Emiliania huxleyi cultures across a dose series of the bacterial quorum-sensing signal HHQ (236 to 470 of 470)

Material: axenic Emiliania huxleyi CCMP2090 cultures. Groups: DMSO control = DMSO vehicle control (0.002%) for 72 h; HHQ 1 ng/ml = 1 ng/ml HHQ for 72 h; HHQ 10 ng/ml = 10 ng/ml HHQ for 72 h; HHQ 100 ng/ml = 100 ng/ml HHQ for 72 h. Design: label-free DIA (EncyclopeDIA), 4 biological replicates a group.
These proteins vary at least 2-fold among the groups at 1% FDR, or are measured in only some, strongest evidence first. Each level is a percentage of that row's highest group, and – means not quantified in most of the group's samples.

| gene name | protein name | DMSO control | HHQ 1 ng/ml | HHQ 10 ng/ml | HHQ 100 ng/ml |
| --- | --- | --- | --- | --- | --- |
| EMIHUDRAFT_463708 | PDZ domain-containing protein | 42 | 42 | 44 | 100 |
| EMIHUDRAFT_95245 | Nucleolar complex protein 2 | 86 | 90 | 100 | 15 |
| EMIHUDRAFT_54868 | Prenyl transferase | 34 | 39 | 37 | 100 |
| EMIHUDRAFT_243977 | Uncharacterized protein | 100 | 91 | 73 | 29 |
| POLD2 | DNA polymeras-like protein subunit POLD2 | 31 | 36 | 48 | 100 |
| EMIHUDRAFT_442456 | 3-hydroxyisobutyryl-coenzyme A hydrolase | 43 | 38 | 48 | 100 |
| EMIHUDRAFT_451041 | SMC hinge domain-containing protein | 38 | 37 | 51 | 100 |
| EMIHUDRAFT_439489 | Uncharacterized protein | 41 | 46 | 54 | 100 |
| EMIHUDRAFT_116797 | Putative NifU/IscU | 45 | 39 | 43 | 100 |
| EMIHUDRAFT_448732 | Uncharacterized protein | 67 | 67 | 100 | 19 |
| EMIHUDRAFT_249939 | PCI domain-containing protein | 89 | 100 | 89 | 20 |
| EMIHUDRAFT_108180 | Saposin B-type domain-containing protein | 85 | 100 | 93 | 36 |
| EMIHUDRAFT_434759 | Vacuolar import/degradation Vid27 C-terminal domain-containing protein | 39 | 38 | 63 | 100 |
| EMIHUDRAFT_440838 | Uncharacterized protein | 100 | 87 | 71 | 40 |
| EMIHUDRAFT_459240 | EF-hand domain-containing protein | 36 | 39 | 40 | 100 |
| EHUX00137_LOCUS44745 | riboflavin kinase | 47 | 38 | 61 | 100 |
| EMIHUDRAFT_104185 | Probable beta-glucosidase G | 39 | 33 | 41 | 100 |
| EMIHUDRAFT_418314 | Sugar phosphate transporter domain-containing protein | 91 | 100 | 82 | 44 |
| EMIHUDRAFT_353558 | Long chain acyl-CoA synthetase | 47 | 49 | 58 | 100 |
| EMIHUDRAFT_434886 | Nucleolar protein 56 | 99 | 100 | 88 | 28 |
| EMIHUDRAFT_414472 | Phosphomannomutase | 48 | 50 | 60 | 100 |
| EMIHUDRAFT_461387 | Protein kinase domain-containing protein | 32 | 34 | 50 | 100 |
| EMIHUDRAFT_426881 | UTP--glucose-1-phosphate uridylyltransferase | 51 | 50 | 68 | 100 |
| EMIHUDRAFT_207150 | SET domain-containing protein | 36 | 35 | 50 | 100 |
| EMIHUDRAFT_441720 | Choline dehydrogenase | 100 | 100 | 87 | 49 |
| EMIHUDRAFT_441908 | Endoplasmic reticulum resident protein 29 C-terminal domain-containing protein | 45 | 46 | 57 | 100 |
| EMIHUDRAFT_432843 | Uncharacterized protein | 89 | 100 | 96 | 35 |
| EMIHUDRAFT_462459 | 3-oxoacyl-reductase | 43 | 44 | 56 | 100 |
| EMIHUDRAFT_453665 | ABC transporter domain-containing protein | 97 | 100 | 94 | 46 |
| EMIHUDRAFT_216021 | PSP proline-rich domain-containing protein | 88 | 100 | 86 | 22 |
| EMIHUDRAFT_224173 | indole-3-glycerol-phosphate synthase | 39 | 40 | 68 | 100 |
| EMIHUDRAFT_464698 | histidine kinase | 100 | 90 | 73 | 29 |
| EMIHUDRAFT_71934 | RRM domain-containing protein | 100 | 90 | 75 | 35 |
| EMIHUDRAFT_371630 | HhH-GPD domain-containing protein | 30 | 22 | 28 | 100 |
| EMIHUDRAFT_58819 | RNA-binding protein | 46 | 48 | 63 | 100 |
| EMIHUDRAFT_464692 | Peptidase C1A papain C-terminal domain-containing protein | 44 | 50 | 46 | 100 |
| EMIHUDRAFT_107327 | Uncharacterized protein | 100 | 98 | 84 | 44 |
| EMIHUDRAFT_106715 | RAP domain-containing protein | 51 | 100 | 26 | 18 |
| EMIHUDRAFT_349606 | Histone H2A | 100 | 91 | 85 | 48 |
| EMIHUDRAFT_96164 | CRAL-TRIO domain-containing protein | 20 | 53 | 59 | 100 |
| EMIHUDRAFT_108014 | Guanine nucleotide-binding protein-like 3 N-terminal domain-containing protein | 80 | 94 | 100 | 20 |
| EMIHUDRAFT_456273 | Uncharacterized protein | 46 | 48 | 47 | 100 |
| EMIHUDRAFT_432670 | DNL-type domain-containing protein | 30 | 35 | 36 | 100 |
| EMIHUDRAFT_435150 | Uncharacterized protein | 29 | 30 | 53 | 100 |
| EMIHUDRAFT_450290 | Leucine-rich repeat-containing N-terminal plant-type domain-containing protein | 72 | 80 | 100 | 37 |
| EMIHUDRAFT_471310 | Tyrosinase copper-binding domain-containing protein | 38 | 37 | 50 | 100 |
| EMIHUDRAFT_454043 | PLA2c domain-containing protein | 24 | 22 | 34 | 100 |
| EMIHUDRAFT_60986 | Methyltransferase type 11 domain-containing protein | 36 | 38 | 54 | 100 |
| EMIHUDRAFT_356657 | Steroid 5-alpha reductase C-terminal domain-containing protein | 48 | 40 | 53 | 100 |
| EMIHUDRAFT_461587 | Uncharacterized protein | 92 | 100 | 81 | 33 |
| EMIHUDRAFT_461605 | NADPH--hemoprotein reductase | 34 | 36 | 49 | 100 |
| EMIHUDRAFT_433441 | Alpha-galactosidase | 48 | 46 | 46 | 100 |
| EMIHUDRAFT_470649 | NIF3-like protein | 87 | 100 | 61 | 31 |
| EMIHUDRAFT_444486 | Mitochondrial proton/calcium exchanger protein | 37 | 41 | 48 | 100 |
| EMIHUDRAFT_466319 | Fibronectin type III-like domain-containing protein | 36 | 41 | 49 | 100 |
| EMIHUDRAFT_451995 | PX domain-containing protein | 31 | 33 | 35 | 100 |
| EMIHUDRAFT_438359 | Uncharacterized protein | 38 | 23 | 18 | 100 |
| EMIHUDRAFT_109685 | Uncharacterized protein | 100 | 99 | 80 | 34 |
| EMIHUDRAFT_434421 | Uncharacterized protein | 39 | 44 | 64 | 100 |
| EMIHUDRAFT_415047 | H(+)-exporting diphosphatase | 41 | 42 | 63 | 100 |
| EMIHUDRAFT_447420 | Plastid lipid-associated protein/fibrillin conserved domain-containing protein | 43 | 45 | 69 | 100 |
| EMIHUDRAFT_442172 | Cysteine synthase | 47 | 47 | 54 | 100 |
| EMIHUDRAFT_197126 | DUS-like FMN-binding domain-containing protein | 28 | 21 | 22 | 100 |
| EMIHUDRAFT_435044 | Uncharacterized protein | 100 | 87 | 88 | 33 |
| EMIHUDRAFT_453175 | Uncharacterized protein | 89 | 85 | 100 | 29 |
| A0A0D3I0J9 | AMP-dependent synthetase/ligase domain-containing protein | 89 | 100 | 80 | 44 |
| EMIHUDRAFT_437142 | aldehyde dehydrogenase (NAD(+)) | 31 | 30 | 36 | 100 |
| EMIHUDRAFT_362686 | RRM domain-containing protein | 90 | 100 | 65 | 28 |
| EMIHUDRAFT_245960 | Myb-like domain-containing protein | 55 | 100 | 97 | 21 |
| EMIHUDRAFT_448189 | Ubiquitin-like domain-containing protein | 45 | 46 | 58 | 100 |
| EMIHUDRAFT_465907 | Uncharacterized protein | 28 | 41 | 60 | 100 |
| EMIHUDRAFT_461524 | DUF1279 domain-containing protein | 90 | 100 | 88 | 42 |
| EMIHUDRAFT_74571 | non-specific serine/threonine protein kinase | 100 | 96 | 88 | 33 |
| EMIHUDRAFT_361255 | Uncharacterized protein | 89 | 100 | 83 | 21 |
| EMIHUDRAFT_434963 | PH domain-containing protein | 22 | 30 | 48 | 100 |
| EMIHUDRAFT_452764 | N(6)-L-threonylcarbamoyladenine synthase | 100 | 85 | 62 | 23 |
| EMIHUDRAFT_424835 | Lon protease homolog | 39 | 38 | 45 | 100 |
| EMIHUDRAFT_231620 | (R)-citramalate synthase | 100 | 100 | 71 | 38 |
| EHUX00137_LOCUS33531 | STI1 domain-containing protein | 99 | 100 | 91 | 45 |
| EMIHUDRAFT_455950 | Glutaredoxin domain-containing protein | 100 | 90 | 75 | 46 |
| EMIHUDRAFT_200137 | Bicarbonate transporter-like transmembrane domain-containing protein | 100 | 93 | 99 | 47 |
| EMIHUDRAFT_94873 | Uncharacterized protein | 100 | 92 | 70 | 43 |
| EMIHUDRAFT_236524 | NADH:flavin oxidoreductase/NADH oxidase N-terminal domain-containing protein | 36 | 24 | 38 | 100 |
| 16PFK1 | Pyrophosphate-dependent fructose-1,6-bisphosphatase | 48 | 55 | 69 | 100 |
| EMIHUDRAFT_216564 | Light harvesting protein | 86 | 100 | 87 | 47 |
| EMIHUDRAFT_360952 | Uncharacterized protein | 98 | 100 | 74 | 33 |
| EMIHUDRAFT_111887 | beta-ketoacyl-[acyl-carrier-protein] synthase I | 37 | 33 | 35 | 100 |
| EMIHUDRAFT_443543 | Uncharacterized protein | 26 | 36 | 35 | 100 |
| NAD-ME_1 | Mitochondrial malic enzyme | 26 | 31 | 40 | 100 |
| EMIHUDRAFT_450146 | Myosin motor domain-containing protein | 98 | 100 | 88 | 22 |
| EMIHUDRAFT_310078 | Aldo/keto reductase | 55 | 50 | 66 | 100 |
| EMIHUDRAFT_44452 | Mitochondrial carrier | 100 | 90 | 82 | 44 |
| EMIHUDRAFT_438229 | SPX domain-containing protein | 96 | 100 | 70 | 27 |
| EMIHUDRAFT_420714 | Uncharacterized protein | 43 | 45 | 56 | 100 |
| EMIHUDRAFT_457507 | PH domain-containing protein | 27 | 32 | 32 | 100 |
| EMIHUDRAFT_469919 | START domain-containing protein | 100 | 96 | 95 | 36 |
| PGK1 | Phosphoglycerate kinase | 96 | 100 | 80 | 50 |
| EMIHUDRAFT_469356 | RRM domain-containing protein | 94 | 100 | 93 | 38 |
| EMIHUDRAFT_436073 | Uncharacterized protein | 51 | 47 | 58 | 100 |
| EMIHUDRAFT_433122 | Translation initiation factor 3 N-terminal domain-containing protein | 38 | 44 | 48 | 100 |
| EMIHUDRAFT_122727 | Uncharacterized protein | 90 | 96 | 100 | 34 |
| EMIHUDRAFT_456642 | Uncharacterized protein | 41 | 42 | 51 | 100 |
| EMIHUDRAFT_450630 | RRM domain-containing protein | 100 | 87 | 79 | 48 |
| EMIHUDRAFT_434266 | Ubiquitin-like domain-containing protein | 82 | 100 | 77 | 36 |
| EMIHUDRAFT_421494 | Calcium-dependent protein kinase | 100 | 89 | 76 | 35 |
| EMIHUDRAFT_227792 | Exostosin GT47 domain-containing protein | 100 | 89 | 75 | 25 |
| EMIHUDRAFT_217232 | peptide-methionine (S)-S-oxide reductase | 94 | 100 | 84 | 36 |
| EMIHUDRAFT_423339 | Uncharacterized protein | 37 | 36 | 54 | 100 |
| EMIHUDRAFT_417676 | KOW domain-containing protein | 87 | 100 | 82 | 44 |
| EMIHUDRAFT_434648 | Large ribosomal subunit protein uL18 C-terminal eukaryotes domain-containing protein | 97 | 100 | 97 | 49 |
| EMIHUDRAFT_50610 | Large ribosomal subunit protein uL18 C-terminal eukaryotes domain-containing protein | 100 | 98 | 90 | 45 |
| EMIHUDRAFT_445394 | Uncharacterized protein | 37 | 31 | 46 | 100 |
| EMIHUDRAFT_453776 | Hemimethylated DNA-binding domain-containing protein | 58 | 100 | 61 | 28 |
| SEP2 | Protein disulfide-isomerase-like protein EhSep2 | 54 | 49 | 66 | 100 |
| EMIHUDRAFT_101892 | Uncharacterized protein | 86 | 100 | 71 | 37 |
| EMIHUDRAFT_446287 | Antistasin-like domain-containing protein | 39 | 49 | 54 | 100 |
| EMIHUDRAFT_75659 | Nop domain-containing protein | 99 | 100 | 76 | 30 |
| EMIHUDRAFT_357156 | Uncharacterized protein | 30 | 37 | 54 | 100 |
| EMIHUDRAFT_352039 | Uncharacterized protein | 52 | 49 | 56 | 100 |
| EMIHUDRAFT_467542 | Peptidase S1 domain-containing protein | 27 | 28 | 34 | 100 |
| EMIHUDRAFT_100421 | Uncharacterized protein | 94 | 100 | 93 | 34 |
| EMIHUDRAFT_65967 | Deoxyribodipyrimidine photo-lyase | 92 | 100 | 82 | 38 |
| EMIHUDRAFT_231170 | RRM domain-containing protein | 95 | 96 | 100 | 45 |
| EMIHUDRAFT_439779 | Uncharacterized protein | 100 | 94 | 100 | 45 |
| EMIHUDRAFT_109312 | Peptidase S49 domain-containing protein | 56 | 43 | 38 | 100 |
| EMIHUDRAFT_439762 | Uncharacterized protein | 98 | 100 | 88 | 45 |
| EMIHUDRAFT_456910 | Carboxylic ester hydrolase | 49 | 41 | 56 | 100 |
| EMIHUDRAFT_113959 | Uncharacterized protein | 37 | 46 | 47 | 100 |
| EMIHUDRAFT_111129 | DUF6816 domain-containing protein | 100 | 97 | 76 | 46 |
| EMIHUDRAFT_199561 | HTH myb-type domain-containing protein | 100 | 97 | 70 | 28 |
| EMIHUDRAFT_122449 | Uncharacterized protein | 100 | 80 | 76 | 30 |
| Lhcf39_1 | Light harvesting protein | 100 | 97 | 57 | 42 |
| EMIHUDRAFT_223878 | Uncharacterized protein | 37 | 34 | 48 | 100 |
| EMIHUDRAFT_71113 | RNA helicase | 100 | 96 | 82 | 31 |
| EMIHUDRAFT_445944 | VWFA domain-containing protein | 28 | 38 | 88 | 100 |
| EMIHUDRAFT_438398 | Small ribosomal subunit protein eS1 | 94 | 100 | 85 | 46 |
| EMIHUDRAFT_458192 | PNPLA domain-containing protein | 37 | 30 | 46 | 100 |
| EMIHUDRAFT_416466 | Large ribosomal subunit protein eL22 | 100 | 93 | 88 | 47 |
| EMIHUDRAFT_451903 | Ketoreductase domain-containing protein | 52 | 40 | 58 | 100 |
| EMIHUDRAFT_58086 | Large ribosomal subunit protein eL24-related N-terminal domain-containing protein | 92 | 100 | 78 | 46 |
| EMIHUDRAFT_466723 | Plastocyanin-like domain-containing protein | 45 | 38 | 48 | 100 |
| EMIHUDRAFT_448328 | HECT-type E3 ubiquitin transferase | 44 | 46 | 52 | 100 |
| EMIHUDRAFT_238347 | Uncharacterized protein | 99 | 100 | 67 | 45 |
| EMIHUDRAFT_452817 | Uncharacterized protein | 90 | 100 | 83 | 48 |
| EMIHUDRAFT_451694 | Armadillo repeat-containing domain-containing protein | 47 | 49 | 60 | 100 |
| EMIHUDRAFT_60245 | 40S ribosomal protein S25 | 100 | 98 | 83 | 47 |
| EMIHUDRAFT_432834 | Uncharacterized protein | 99 | 100 | 97 | 45 |
| EMIHUDRAFT_115877 | PPIase cyclophilin-type domain-containing protein | 100 | 96 | 70 | 37 |
| EMIHUDRAFT_449273 | Neurotransmitter-gated ion-channel ligand-binding domain-containing protein | 97 | 80 | 100 | 35 |
| EMIHUDRAFT_444285 | Alternative oxidase | 47 | 42 | 61 | 100 |
| EMIHUDRAFT_429472 | AMP-dependent synthetase/ligase domain-containing protein | 38 | 36 | 42 | 100 |
| EMIHUDRAFT_443869 | Putative alcohol dehydrogenase | 48 | 40 | 43 | 100 |
| EMIHUDRAFT_243741 | Uncharacterized protein | 99 | 100 | 90 | 49 |
| EMIHUDRAFT_452495 | NAD(P)-binding domain-containing protein | 36 | 34 | 47 | 100 |
| EMIHUDRAFT_448114 | Mitochondrial 4-aminobutyrate aminotransferase | 41 | 40 | 56 | 100 |
| EMIHUDRAFT_235206 | Uncharacterized protein | 92 | 100 | 93 | 42 |
| EMIHUDRAFT_450456 | Vacuolar protein 8 | 37 | 42 | 72 | 100 |
| EMIHUDRAFT_62877 | 2-dehydro-3-deoxy-phosphogluconate aldolase | 45 | 50 | 55 | 100 |
| A0A0D3KTI5 | CobW/HypB/UreG nucleotide-binding domain-containing protein | 44 | 45 | 66 | 100 |
| EMIHUDRAFT_71084 | Succinyl-CoA:3-ketoacid-coenzyme A transferase | 51 | 43 | 44 | 100 |
| EMIHUDRAFT_428828 | Myosin motor domain-containing protein | 97 | 98 | 100 | 41 |
| EMIHUDRAFT_453232 | Uncharacterized protein | 100 | 87 | 79 | 36 |
| EMIHUDRAFT_222283 | glutaminase | 50 | 48 | 61 | 100 |
| EMIHUDRAFT_446353 | Sulfotransferase domain-containing protein | 34 | 38 | 43 | 100 |
| EMIHUDRAFT_452178 | Pro-apoptotic serine protease | 34 | 37 | 42 | 100 |
| EMIHUDRAFT_114102 | Uncharacterized protein | 46 | 33 | 56 | 100 |
| EMIHUDRAFT_460804 | TOG domain-containing protein | 99 | 92 | 100 | 42 |
| EMIHUDRAFT_109098 | Uncharacterized protein | 53 | 50 | 68 | 100 |
| EMIHUDRAFT_433012 | Uncharacterized protein | 100 | 98 | 82 | 43 |
| EMIHUDRAFT_366867 | Uncharacterized protein | 100 | 98 | 87 | 47 |
| Rab5a | Rab5a, rab family GTPase | 50 | 55 | 64 | 100 |
| EMIHUDRAFT_117236 | RRM domain-containing protein | 100 | 96 | 99 | 42 |
| EMIHUDRAFT_57959 | PITH domain-containing protein | 61 | 45 | 71 | 100 |
| A0A0D3IRM8 | 60S ribosomal protein L38 | 95 | 100 | 91 | 47 |
| EMIHUDRAFT_70141 | RNA helicase | 85 | 100 | 75 | 34 |
| EMIHUDRAFT_238644 | TraB family protein | 97 | 100 | 88 | 49 |
| EMIHUDRAFT_47629 | HslU--HslV peptidase proteolytic subunit | 48 | 51 | 59 | 100 |
| EMIHUDRAFT_47895 | Uncharacterized protein | 49 | 44 | 42 | 100 |
| EMIHUDRAFT_125588 | Leucine-rich repeat-containing N-terminal plant-type domain-containing protein | 76 | 76 | 100 | 48 |
| EMIHUDRAFT_461557 | Carboxypeptidase | 54 | 54 | 46 | 100 |
| EMIHUDRAFT_97340 | Heterokaryon incompatibility domain-containing protein | 43 | 48 | 54 | 100 |
| EMIHUDRAFT_451227 | Uncharacterized protein | 45 | 38 | 44 | 100 |
| EMIHUDRAFT_444845 | Cystatin domain-containing protein | 42 | 35 | 46 | 100 |
| EMIHUDRAFT_437065 | Uncharacterized protein | 37 | 39 | 54 | 100 |
| EMIHUDRAFT_316252 | Small ribosomal subunit protein eS1 | 89 | 98 | 100 | 41 |
| NAR3 | Putative formate/nitrite transporter | 100 | 100 | 94 | 49 |
| EMIHUDRAFT_437131 | NADH dehydrogenase [ubiquinone] 1 alpha subcomplex subunit 12 | 99 | 100 | 55 | 43 |
| EMIHUDRAFT_423866 | Uncharacterized protein | 100 | 95 | 80 | 49 |
| EMIHUDRAFT_424606 | Dihydroorotate dehydrogenase | 53 | 62 | 38 | 100 |
| EMIHUDRAFT_439634 | Sulfotransferase domain-containing protein | 49 | 56 | 62 | 100 |
| EMIHUDRAFT_450988 | RRM domain-containing protein | 100 | 95 | 82 | 41 |
| EMIHUDRAFT_111791 | Pyrroline-5-carboxylate reductase catalytic N-terminal domain-containing protein | 49 | 45 | 50 | 100 |
| EMIHUDRAFT_444344 | Uncharacterized protein | 45 | 50 | 56 | 100 |
| EMIHUDRAFT_438072 | Fumarylacetoacetate hydrolase | 49 | 51 | 67 | 100 |
| EMIHUDRAFT_466778 | U2A'/phosphoprotein 32 family A C-terminal domain-containing protein | 93 | 98 | 100 | 37 |
| EMIHUDRAFT_227731 | Inorganic phosphate transporter | 99 | 100 | 74 | 40 |
| EMIHUDRAFT_101628 | Flap endonuclease 1 | 92 | 100 | 88 | 43 |
| EMIHUDRAFT_433885 | Uncharacterized protein | 46 | 42 | 48 | 100 |
| EMIHUDRAFT_444897 | Uncharacterized protein | 39 | 38 | 67 | 100 |
| EMIHUDRAFT_213721 | Sulfatase N-terminal domain-containing protein | 50 | 50 | 39 | 100 |
| A0A0D3KKM8 | Signal recognition particle receptor subunit alpha homolog | 100 | 82 | 79 | 47 |
| EMIHUDRAFT_468203 | SMP-LTD domain-containing protein | 40 | 47 | 64 | 100 |
| EMIHUDRAFT_351316 | Uncharacterized protein | 89 | 100 | 90 | 45 |
| rps9 | Small ribosomal subunit protein uS9c | 84 | 100 | 84 | 49 |
| EMIHUDRAFT_443792 | Prostaglandin E synthase 2 | 46 | 44 | 53 | 100 |
| EMIHUDRAFT_466958 | FHA domain-containing protein | 90 | 100 | 86 | 46 |
| EMIHUDRAFT_462994 | BRCT domain-containing protein | 53 | 45 | 51 | 100 |
| EMIHUDRAFT_431920 | Glycine-rich protein | 97 | 100 | 85 | 50 |
| EMIHUDRAFT_449116 | Nucleotide exchange factor Fes1 domain-containing protein | 46 | 48 | 49 | 100 |
| EMIHUDRAFT_45068 | Putative proline synthetase co-transcribed protein | 49 | 60 | 54 | 100 |
| EHUX00137_LOCUS27504 | CobQ/CobB/MinD/ParA nucleotide binding domain-containing protein | 52 | 49 | 54 | 100 |
| EMIHUDRAFT_216761 | DNA damage-binding protein CMR1 | 98 | 100 | 74 | 43 |
| EMIHUDRAFT_366962 | Cob(I)alamin adenosyltransferase | 47 | 48 | 48 | 100 |
| EMIHUDRAFT_104768 | Uncharacterized protein | 95 | 90 | 100 | 42 |
| EMIHUDRAFT_200254 | Uncharacterized protein | 100 | 97 | 88 | 49 |
| EMIHUDRAFT_101420 | DUF218 domain-containing protein | 100 | 100 | 64 | 47 |
| EMIHUDRAFT_437150 | Alcohol dehydrogenase 4 | 44 | 44 | 58 | 100 |
| EMIHUDRAFT_457979 | PDZ domain-containing protein | 100 | 98 | 81 | 49 |
| EMIHUDRAFT_462931 | Uncharacterized protein | 56 | 45 | 47 | 100 |
| EMIHUDRAFT_217561 | Thioesterase domain-containing protein | 100 | 93 | 67 | 44 |
| EMIHUDRAFT_416368 | Putative short-chain dehydrogenase/reductase SDR | 51 | 48 | 62 | 100 |
| EMIHUDRAFT_222117 | Uncharacterized protein | 94 | 91 | 100 | 46 |
| EMIHUDRAFT_105406 | Alpha-galactosidase | 43 | 46 | 54 | 100 |
| EMIHUDRAFT_465024 | Uncharacterized protein | 86 | 100 | 74 | 49 |
| EMIHUDRAFT_65119 | N-acetylneuraminate epimerase | 46 | 46 | 52 | 100 |
| EMIHUDRAFT_454389 | Spt6 SH2 domain-containing protein | 100 | 99 | 94 | 49 |
| EMIHUDRAFT_451817 | Uncharacterized protein | 49 | 47 | 64 | 100 |
| EMIHUDRAFT_416064 | Uncharacterized protein | 47 | 50 | 60 | 100 |
| EMIHUDRAFT_454751 | Uncharacterized protein | 56 | 46 | 53 | 100 |
| EMIHUDRAFT_439266 | Uncharacterized protein | 97 | 100 | 85 | 50 |
| EMIHUDRAFT_350992 | Iron-sulfur cluster assembly enzyme | 53 | 52 | 48 | 100 |
| EMIHUDRAFT_66090 | Pre-mRNA-splicing factor SYF2 | 87 | 100 | 74 | 49 |
| EMIHUDRAFT_100149 | Uncharacterized protein | 85 | 82 | 100 | 48 |
| EMIHUDRAFT_457279 | Uncharacterized protein | 100 | 100 | 86 | 49 |
| A0A0D3KYQ4 | Uncharacterized protein | 97 | 100 | 92 | 49 |